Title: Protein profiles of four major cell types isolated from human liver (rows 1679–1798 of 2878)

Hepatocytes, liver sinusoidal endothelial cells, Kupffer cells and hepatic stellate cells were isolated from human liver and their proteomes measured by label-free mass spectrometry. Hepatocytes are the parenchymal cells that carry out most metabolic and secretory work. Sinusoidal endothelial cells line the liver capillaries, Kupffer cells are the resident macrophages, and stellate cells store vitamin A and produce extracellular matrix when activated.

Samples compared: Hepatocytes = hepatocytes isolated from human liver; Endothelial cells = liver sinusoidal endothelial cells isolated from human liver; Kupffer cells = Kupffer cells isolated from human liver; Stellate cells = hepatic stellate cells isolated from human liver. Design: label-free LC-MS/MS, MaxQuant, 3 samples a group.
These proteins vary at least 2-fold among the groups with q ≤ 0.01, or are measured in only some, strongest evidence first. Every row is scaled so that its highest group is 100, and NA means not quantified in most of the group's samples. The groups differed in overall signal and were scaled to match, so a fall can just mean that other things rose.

Glucosylceramide transporter ABCA12 (ABCA12) [Q86UK0]: Hepatocytes = NA, Endothelial cells = NA, Kupffer cells = 100, Stellate cells = 7; Heterochromatin protein 1-binding protein 3 (HP1BP3) [Q5SSJ5]: Hepatocytes = 23, Endothelial cells = 15, Kupffer cells = 100, Stellate cells = 21; Protein DEK (DEK) [P35659]: Hepatocytes = 24, Endothelial cells = 40, Kupffer cells = 100, Stellate cells = 18; ATP-binding cassette sub-family E member 1 (ABCE1) [P61221]: Hepatocytes = 18, Endothelial cells = 100, Kupffer cells = 16, Stellate cells = 68; Acylphosphatase-2 (ACYP2) [P14621]: Hepatocytes = 100, Endothelial cells = 7, Kupffer cells = 14, Stellate cells = 14; Protein Niban 2 (NIBAN2) [Q96TA1]: Hepatocytes = NA, Endothelial cells = 100, Kupffer cells = 17, Stellate cells = 86; Paraspeckle component 1 (PSPC1) [Q8WXF1]: Hepatocytes = 14, Endothelial cells = 58, Kupffer cells = 100, Stellate cells = 68; Glyoxalase domain-containing protein 4 (GLOD4) [Q9HC38]: Hepatocytes = 100, Endothelial cells = 29, Kupffer cells = 40, Stellate cells = 12; Heat shock protein beta-6 (HSPB6) [O14558]: Hepatocytes = NA, Endothelial cells = 15, Kupffer cells = NA, Stellate cells = 100; Filamin A-interacting protein 1-like (FILIP1L) [Q4L180]: Hepatocytes = NA, Endothelial cells = 13, Kupffer cells = NA, Stellate cells = 100; Iron-sulfur cluster co-chaperone protein HscB (HSCB) [Q8IWL3]: Hepatocytes = 100, Endothelial cells = 9, Kupffer cells = 19, Stellate cells = NA; All trans-polyprenyl-diphosphate synthase PDSS2 (PDSS2) [Q86YH6]: Hepatocytes = 100, Endothelial cells = NA, Kupffer cells = 7, Stellate cells = 20; Nardilysin (NRDC) [O43847]: Hepatocytes = 11, Endothelial cells = 100, Kupffer cells = 14, Stellate cells = 64; Ubiquitin carboxyl-terminal hydrolase 14 (USP14) [P54578]: Hepatocytes = 19, Endothelial cells = 100, Kupffer cells = 47, Stellate cells = 90; E3 ubiquitin-protein ligase UBR1 (UBR1) [Q8IWV7]: Hepatocytes = 14, Endothelial cells = 65, Kupffer cells = 50, Stellate cells = 100; Collagen alpha-1(XVIII) chain (COL18A1) [P39060]: Hepatocytes = 100, Endothelial cells = 29, Kupffer cells = 11, Stellate cells = 84; Plexin-D1 (PLXND1) [Q9Y4D7]: Hepatocytes = NA, Endothelial cells = 100, Kupffer cells = 10, Stellate cells = 10; Pericentrin (PCNT) [O95613]: Hepatocytes = 17, Endothelial cells = 11, Kupffer cells = 100, Stellate cells = NA; Insulin-like growth factor 2 mRNA-binding protein 2 (IGF2BP2) [Q9Y6M1]: Hepatocytes = NA, Endothelial cells = 100, Kupffer cells = 14, Stellate cells = 58; Tyrosine-protein kinase JAK2 (JAK2) [O60674]: Hepatocytes = NA, Endothelial cells = 9, Kupffer cells = 100, Stellate cells = NA; Sorcin (SRI) [P30626]: Hepatocytes = 13, Endothelial cells = 30, Kupffer cells = 100, Stellate cells = 33; Adipose-secreted signaling protein (ADISSP) [Q9GZN8]: Hepatocytes = NA, Endothelial cells = 37, Kupffer cells = 100, Stellate cells = 10; Cohesin subunit SA-2 (STAG2) [Q8N3U4]: Hepatocytes = 20, Endothelial cells = 20, Kupffer cells = 100, Stellate cells = 7; EPM2A-interacting protein 1 (EPM2AIP1) [Q7L775]: Hepatocytes = 39, Endothelial cells = 100, Kupffer cells = 9, Stellate cells = 80; Zinc finger protein 185 (ZNF185) [O15231]: Hepatocytes = NA, Endothelial cells = 100, Kupffer cells = 20, Stellate cells = 7; Bromodomain adjacent to zinc finger domain protein 1A (BAZ1A) [Q9NRL2]: Hepatocytes = NA, Endothelial cells = 62, Kupffer cells = 100, Stellate cells = 16.
Formin-like protein 2 (FMNL2) [Q96PY5]: Hepatocytes = 10, Endothelial cells = 45, Kupffer cells = 100, Stellate cells = 31; NF-kappa-B essential modulator (IKBKG) [Q9Y6K9]: Hepatocytes = 11, Endothelial cells = 68, Kupffer cells = 100, Stellate cells = 74; Interferon-induced GTP-binding protein Mx1 (MX1) [P20591]: Hepatocytes = NA, Endothelial cells = 11, Kupffer cells = 100, Stellate cells = NA; Lipid droplet-associated hydrolase (LDAH) [Q9H6V9]: Hepatocytes = 100, Endothelial cells = 20, Kupffer cells = 32, Stellate cells = 12; Trafficking protein particle complex subunit 8 (TRAPPC8) [Q9Y2L5]: Hepatocytes = 11, Endothelial cells = 29, Kupffer cells = 100, Stellate cells = 35; ATP synthase peripheral stalk subunit F6, mitochondrial (ATP5PF) [P18859]: Hepatocytes = 100, Endothelial cells = 9, Kupffer cells = 90, Stellate cells = 16; Fructose-1,6-bisphosphatase isozyme 2 (FBP2) [O00757]: Hepatocytes = 100, Endothelial cells = NA, Kupffer cells = 15, Stellate cells = NA; Growth factor receptor-bound protein 10 (GRB10) [Q13322]: Hepatocytes = 13, Endothelial cells = 100, Kupffer cells = 7, Stellate cells = 12; Actin-related protein 2/3 complex subunit 3 (ARPC3) [O15145]: Hepatocytes = 13, Endothelial cells = 32, Kupffer cells = 100, Stellate cells = 38; 7-dehydrocholesterol reductase (DHCR7) [Q9UBM7]: Hepatocytes = 100, Endothelial cells = 14, Kupffer cells = 11, Stellate cells = 27; RNA-binding protein Nova-2 (NOVA2) [Q9UNW9]: Hepatocytes = NA, Endothelial cells = 100, Kupffer cells = 7, Stellate cells = NA; UBX domain-containing protein 4 (UBXN4) [Q92575]: Hepatocytes = 100, Endothelial cells = 19, Kupffer cells = 16, Stellate cells = 32; Beta-2-microglobulin (B2M) [P61769]: Hepatocytes = 15, Endothelial cells = 31, Kupffer cells = 100, Stellate cells = 16; Secernin-1 (SCRN1) [Q12765]: Hepatocytes = NA, Endothelial cells = 31, Kupffer cells = 8, Stellate cells = 100; NADH dehydrogenase [ubiquinone] 1 beta subcomplex subunit 5, mitochondrial (NDUFB5) [O43674]: Hepatocytes = 100, Endothelial cells = 17, Kupffer cells = 50, Stellate cells = 17; Phospholipid-transporting ATPase ABCA1 (ABCA1) [O95477]: Hepatocytes = 90, Endothelial cells = 8, Kupffer cells = 19, Stellate cells = 100; 14-3-3 protein theta (YWHAQ) [P27348]: Hepatocytes = 18, Endothelial cells = 100, Kupffer cells = 40, Stellate cells = 95; Atlastin-2 (ATL2) [Q8NHH9]: Hepatocytes = 100, Endothelial cells = 30, Kupffer cells = 41, Stellate cells = 7; PDZ and LIM domain protein 1 (PDLIM1) [O00151]: Hepatocytes = 19, Endothelial cells = 100, Kupffer cells = 12, Stellate cells = 41; NADH dehydrogenase [ubiquinone] iron-sulfur protein 6, mitochondrial (NDUFS6) [O75380]: Hepatocytes = 49, Endothelial cells = NA, Kupffer cells = 100, Stellate cells = 8; Sodium-dependent phosphate transporter 1 (SLC20A1) [Q8WUM9]: Hepatocytes = 7, Endothelial cells = 100, Kupffer cells = NA, Stellate cells = 98; Intercellular adhesion molecule 1 (ICAM1) [P05362]: Hepatocytes = 16, Endothelial cells = 16, Kupffer cells = 53, Stellate cells = 100; Cytoplasmic dynein 1 light intermediate chain 2 (DYNC1LI2) [O43237]: Hepatocytes = 18, Endothelial cells = 66, Kupffer cells = 32, Stellate cells = 100; Septin-7 (SEPTIN7) [Q16181]: Hepatocytes = 20, Endothelial cells = 59, Kupffer cells = 40, Stellate cells = 100; Mitochondrial inner membrane m-AAA protease component paraplegin (SPG7) [Q9UQ90]: Hepatocytes = 100, Endothelial cells = 14, Kupffer cells = 15, Stellate cells = 15; ATPase family gene 2 protein homolog B (AFG2B) [Q9BVQ7]: Hepatocytes = 18, Endothelial cells = 100, Kupffer cells = 9, Stellate cells = 52.
Nischarin (NISCH) [Q9Y2I1]: Hepatocytes = 9, Endothelial cells = 100, Kupffer cells = 47, Stellate cells = 44; High affinity copper uptake protein 1 (SLC31A1) [O15431]: Hepatocytes = 94, Endothelial cells = 10, Kupffer cells = 100, Stellate cells = 67; Telomeric repeat-binding factor 2-interacting protein 1 (TERF2IP) [Q9NYB0]: Hepatocytes = 11, Endothelial cells = 32, Kupffer cells = 100, Stellate cells = 18; Calcium load-activated calcium channel (TMCO1) [Q9UM00]: Hepatocytes = 100, Endothelial cells = 17, Kupffer cells = 45, Stellate cells = 25; Discoidin domain-containing receptor 2 (DDR2) [Q16832]: Hepatocytes = NA, Endothelial cells = 14, Kupffer cells = NA, Stellate cells = 100; E3 ubiquitin-protein ligase synoviolin (SYVN1) [Q86TM6]: Hepatocytes = 100, Endothelial cells = 14, Kupffer cells = 40, Stellate cells = 44; Transmembrane protein 201 (TMEM201) [Q5SNT2]: Hepatocytes = 13, Endothelial cells = 100, Kupffer cells = 18, Stellate cells = 66; Uncharacterized aarF domain-containing protein kinase 5 (ADCK5) [Q3MIX3]: Hepatocytes = 100, Endothelial cells = NA, Kupffer cells = 12, Stellate cells = NA; ADP/ATP translocase 2 (SLC25A5) [P05141]: Hepatocytes = 100, Endothelial cells = 22, Kupffer cells = 48, Stellate cells = 27; NADH dehydrogenase [ubiquinone] 1 alpha subcomplex subunit 8 (NDUFA8) [P51970]: Hepatocytes = 92, Endothelial cells = 18, Kupffer cells = 100, Stellate cells = 20; C4b-binding protein alpha chain (C4BPA) [P04003]: Hepatocytes = 100, Endothelial cells = NA, Kupffer cells = 12, Stellate cells = NA; Tartrate-resistant acid phosphatase type 5 (ACP5) [P13686]: Hepatocytes = NA, Endothelial cells = 100, Kupffer cells = 5, Stellate cells = NA; Malonyl-CoA-acyl carrier protein transacylase, mitochondrial (MCAT) [Q8IVS2]: Hepatocytes = 100, Endothelial cells = 10, Kupffer cells = 20, Stellate cells = 20; Protein S100-A16 (S100A16) [Q96FQ6]: Hepatocytes = NA, Endothelial cells = 100, Kupffer cells = 13, Stellate cells = 91; N-alpha-acetyltransferase 25, NatB auxiliary subunit (NAA25) [Q14CX7]: Hepatocytes = 9, Endothelial cells = 100, Kupffer cells = 14, Stellate cells = 68; Protein PRRC2A (PRRC2A) [P48634]: Hepatocytes = 26, Endothelial cells = 100, Kupffer cells = 14, Stellate cells = 69; Exocyst complex component 6 (EXOC6) [Q8TAG9]: Hepatocytes = NA, Endothelial cells = 100, Kupffer cells = 59, Stellate cells = 10; Heat shock protein 105 kDa (HSPH1) [Q92598]: Hepatocytes = 11, Endothelial cells = 100, Kupffer cells = 42, Stellate cells = 69; Tuberin (TSC2) [P49815]: Hepatocytes = 9, Endothelial cells = 58, Kupffer cells = 15, Stellate cells = 100; SWI/SNF-related matrix-associated actin-dependent regulator of chromatin subfamily D member 2 (SMARCD2) [Q92925]: Hepatocytes = 15, Endothelial cells = 15, Kupffer cells = 100, Stellate cells = 16; Protein NipSnap homolog 2 (NIPSNAP2) [O75323]: Hepatocytes = 10, Endothelial cells = 26, Kupffer cells = 100, Stellate cells = 32; Xyloside xylosyltransferase 1 (XXYLT1) [Q8NBI6]: Hepatocytes = NA, Endothelial cells = 55, Kupffer cells = 10, Stellate cells = 100; Phosphatidylinositol 3-kinase regulatory subunit beta (PIK3R2) [O00459]: Hepatocytes = NA, Endothelial cells = 25, Kupffer cells = 10, Stellate cells = 100; Fibrinogen beta chain (FGB) [P02675]: Hepatocytes = 100, Endothelial cells = NA, Kupffer cells = 19, Stellate cells = NA; Long-chain fatty acid transport protein 3 (SLC27A3) [Q5K4L6]: Hepatocytes = 100, Endothelial cells = 48, Kupffer cells = 79, Stellate cells = 10; N-acetylgalactosamine kinase (GALK2) [Q01415]: Hepatocytes = 100, Endothelial cells = 44, Kupffer cells = 24, Stellate cells = 8.
Unconventional myosin-Va (MYO5A) [Q9Y4I1]: Hepatocytes = 17, Endothelial cells = 100, Kupffer cells = 89, Stellate cells = 100; Transforming growth factor-beta receptor-associated protein 1 (TGFBRAP1) [Q8WUH2]: Hepatocytes = 13, Endothelial cells = 89, Kupffer cells = 100, Stellate cells = 66; Oxaloacetate tautomerase FAHD1, mitochondrial (FAHD1) [Q6P587]: Hepatocytes = 100, Endothelial cells = 14, Kupffer cells = 48, Stellate cells = 13; ER degradation-enhancing alpha-mannosidase-like protein 3 (EDEM3) [Q9BZQ6]: Hepatocytes = 100, Endothelial cells = 32, Kupffer cells = 11, Stellate cells = 88; Leukotriene A-4 hydrolase (LTA4H) [P09960]: Hepatocytes = 22, Endothelial cells = 15, Kupffer cells = 100, Stellate cells = 15; Ubiquitin-associated protein 2-like (UBAP2L) [Q14157]: Hepatocytes = 22, Endothelial cells = 84, Kupffer cells = 11, Stellate cells = 100; BRISC and BRCA1-A complex member 2 (BABAM2) [Q9NXR7]: Hepatocytes = 13, Endothelial cells = 46, Kupffer cells = 100, Stellate cells = 37; Neurogenic locus notch homolog protein 3 (NOTCH3) [Q9UM47]: Hepatocytes = 10, Endothelial cells = 25, Kupffer cells = NA, Stellate cells = 100; Solute carrier family 2, facilitated glucose transporter member 2 (SLC2A2) [P11168]: Hepatocytes = 100, Endothelial cells = NA, Kupffer cells = 12, Stellate cells = NA; Adenine phosphoribosyltransferase (APRT) [P07741]: Hepatocytes = 100, Endothelial cells = 14, Kupffer cells = 71, Stellate cells = 64; NAD(P)H oxidoreductase RTN4IP1, mitochondrial (RTN4IP1) [Q8WWV3]: Hepatocytes = 86, Endothelial cells = NA, Kupffer cells = 100, Stellate cells = 9; Cytochrome c oxidase subunit 1 (MT-CO1) [P00395]: Hepatocytes = 100, Endothelial cells = 17, Kupffer cells = 23, Stellate cells = 19; ADP-ribosylation factor-like protein 6-interacting protein 4 (ARL6IP4) [Q66PJ3]: Hepatocytes = 100, Endothelial cells = 45, Kupffer cells = 16, Stellate cells = 12; Septin-2 (SEPTIN2) [Q15019]: Hepatocytes = 17, Endothelial cells = 64, Kupffer cells = 25, Stellate cells = 100; Barrier-to-autointegration factor (BANF1) [O75531]: Hepatocytes = 14, Endothelial cells = 39, Kupffer cells = 100, Stellate cells = 46; V-type proton ATPase subunit F (ATP6V1F) [Q16864]: Hepatocytes = 11, Endothelial cells = 24, Kupffer cells = 51, Stellate cells = 100; HLA class I histocompatibility antigen, A alpha chain (HLA-A) [P04439]: Hepatocytes = 14, Endothelial cells = 53, Kupffer cells = 100, Stellate cells = 78; NEDD4 family-interacting protein 2 (NDFIP2) [Q9NV92]: Hepatocytes = NA, Endothelial cells = 11, Kupffer cells = NA, Stellate cells = 100; Solute carrier family 25 member 33 (SLC25A33) [Q9BSK2]: Hepatocytes = 9, Endothelial cells = 35, Kupffer cells = NA, Stellate cells = 100; Armadillo repeat-containing protein 10 (ARMC10) [Q8N2F6]: Hepatocytes = 100, Endothelial cells = 13, Kupffer cells = 36, Stellate cells = 43; COMM domain-containing protein 2 (COMMD2) [Q86X83]: Hepatocytes = 10, Endothelial cells = 51, Kupffer cells = 100, Stellate cells = 28; FAST kinase domain-containing protein 4 (TBRG4) [Q969Z0]: Hepatocytes = 100, Endothelial cells = 36, Kupffer cells = 10, Stellate cells = 30; Lariat debranching enzyme (DBR1) [Q9UK59]: Hepatocytes = 29, Endothelial cells = 100, Kupffer cells = 94, Stellate cells = 8; V-type proton ATPase 116 kDa subunit a 2 (ATP6V0A2) [Q9Y487]: Hepatocytes = 10, Endothelial cells = 43, Kupffer cells = 69, Stellate cells = 100; Growth factor receptor-bound protein 2 (GRB2) [P62993]: Hepatocytes = 14, Endothelial cells = 22, Kupffer cells = 100, Stellate cells = 20; V-type proton ATPase 16 kDa proteolipid subunit c (ATP6V0C) [P27449]: Hepatocytes = 16, Endothelial cells = 20, Kupffer cells = 100, Stellate cells = 59.
Metalloproteinase inhibitor 3 (TIMP3) [P35625]: Hepatocytes = NA, Endothelial cells = 9, Kupffer cells = NA, Stellate cells = 100; Selenoprotein H (SELENOH) [Q8IZQ5]: Hepatocytes = 14, Endothelial cells = 38, Kupffer cells = 100, Stellate cells = NA; Citramalyl-CoA lyase, mitochondrial (CLYBL) [Q8N0X4]: Hepatocytes = 100, Endothelial cells = NA, Kupffer cells = 22, Stellate cells = NA; Very long chain fatty acid elongase 1 (ELOVL1) [Q9BW60]: Hepatocytes = 8, Endothelial cells = 59, Kupffer cells = 100, Stellate cells = 57; Syntaxin-12 (STX12) [Q86Y82]: Hepatocytes = 17, Endothelial cells = 38, Kupffer cells = 89, Stellate cells = 100; Insulin receptor (INSR) [P06213]: Hepatocytes = 100, Endothelial cells = NA, Kupffer cells = 41, Stellate cells = 9; Lysophosphatidylserine lipase ABHD12 (ABHD12) [Q8N2K0]: Hepatocytes = 10, Endothelial cells = 33, Kupffer cells = 100, Stellate cells = 57; Sulfhydryl oxidase 1 (QSOX1) [O00391]: Hepatocytes = NA, Endothelial cells = 9, Kupffer cells = 33, Stellate cells = 100; Solute carrier family 25 member 3 (SLC25A3) [Q00325]: Hepatocytes = 100, Endothelial cells = 20, Kupffer cells = 49, Stellate cells = 44; Protein S100-A10 (S100A10) [P60903]: Hepatocytes = 14, Endothelial cells = 89, Kupffer cells = 90, Stellate cells = 100; Ras GTPase-activating protein-binding protein 2 (G3BP2) [Q9UN86]: Hepatocytes = 37, Endothelial cells = 73, Kupffer cells = 15, Stellate cells = 100; Mediator of RNA polymerase II transcription subunit 12 (MED12) [Q93074]: Hepatocytes = NA, Endothelial cells = 49, Kupffer cells = 100, Stellate cells = 10; Tight junction protein 1 (TJP1) [Q07157]: Hepatocytes = 80, Endothelial cells = 100, Kupffer cells = 16, Stellate cells = 39; ATP synthase F(0) complex subunit f, mitochondrial (ATP5MF) [P56134]: Hepatocytes = 100, Endothelial cells = 16, Kupffer cells = 17, Stellate cells = 23; MAP kinase-activated protein kinase 2 (MAPKAPK2) [P49137]: Hepatocytes = 10, Endothelial cells = 58, Kupffer cells = 100, Stellate cells = 37; DnaJ homolog subfamily C member 8 (DNAJC8) [O75937]: Hepatocytes = 15, Endothelial cells = 100, Kupffer cells = 55, Stellate cells = 48.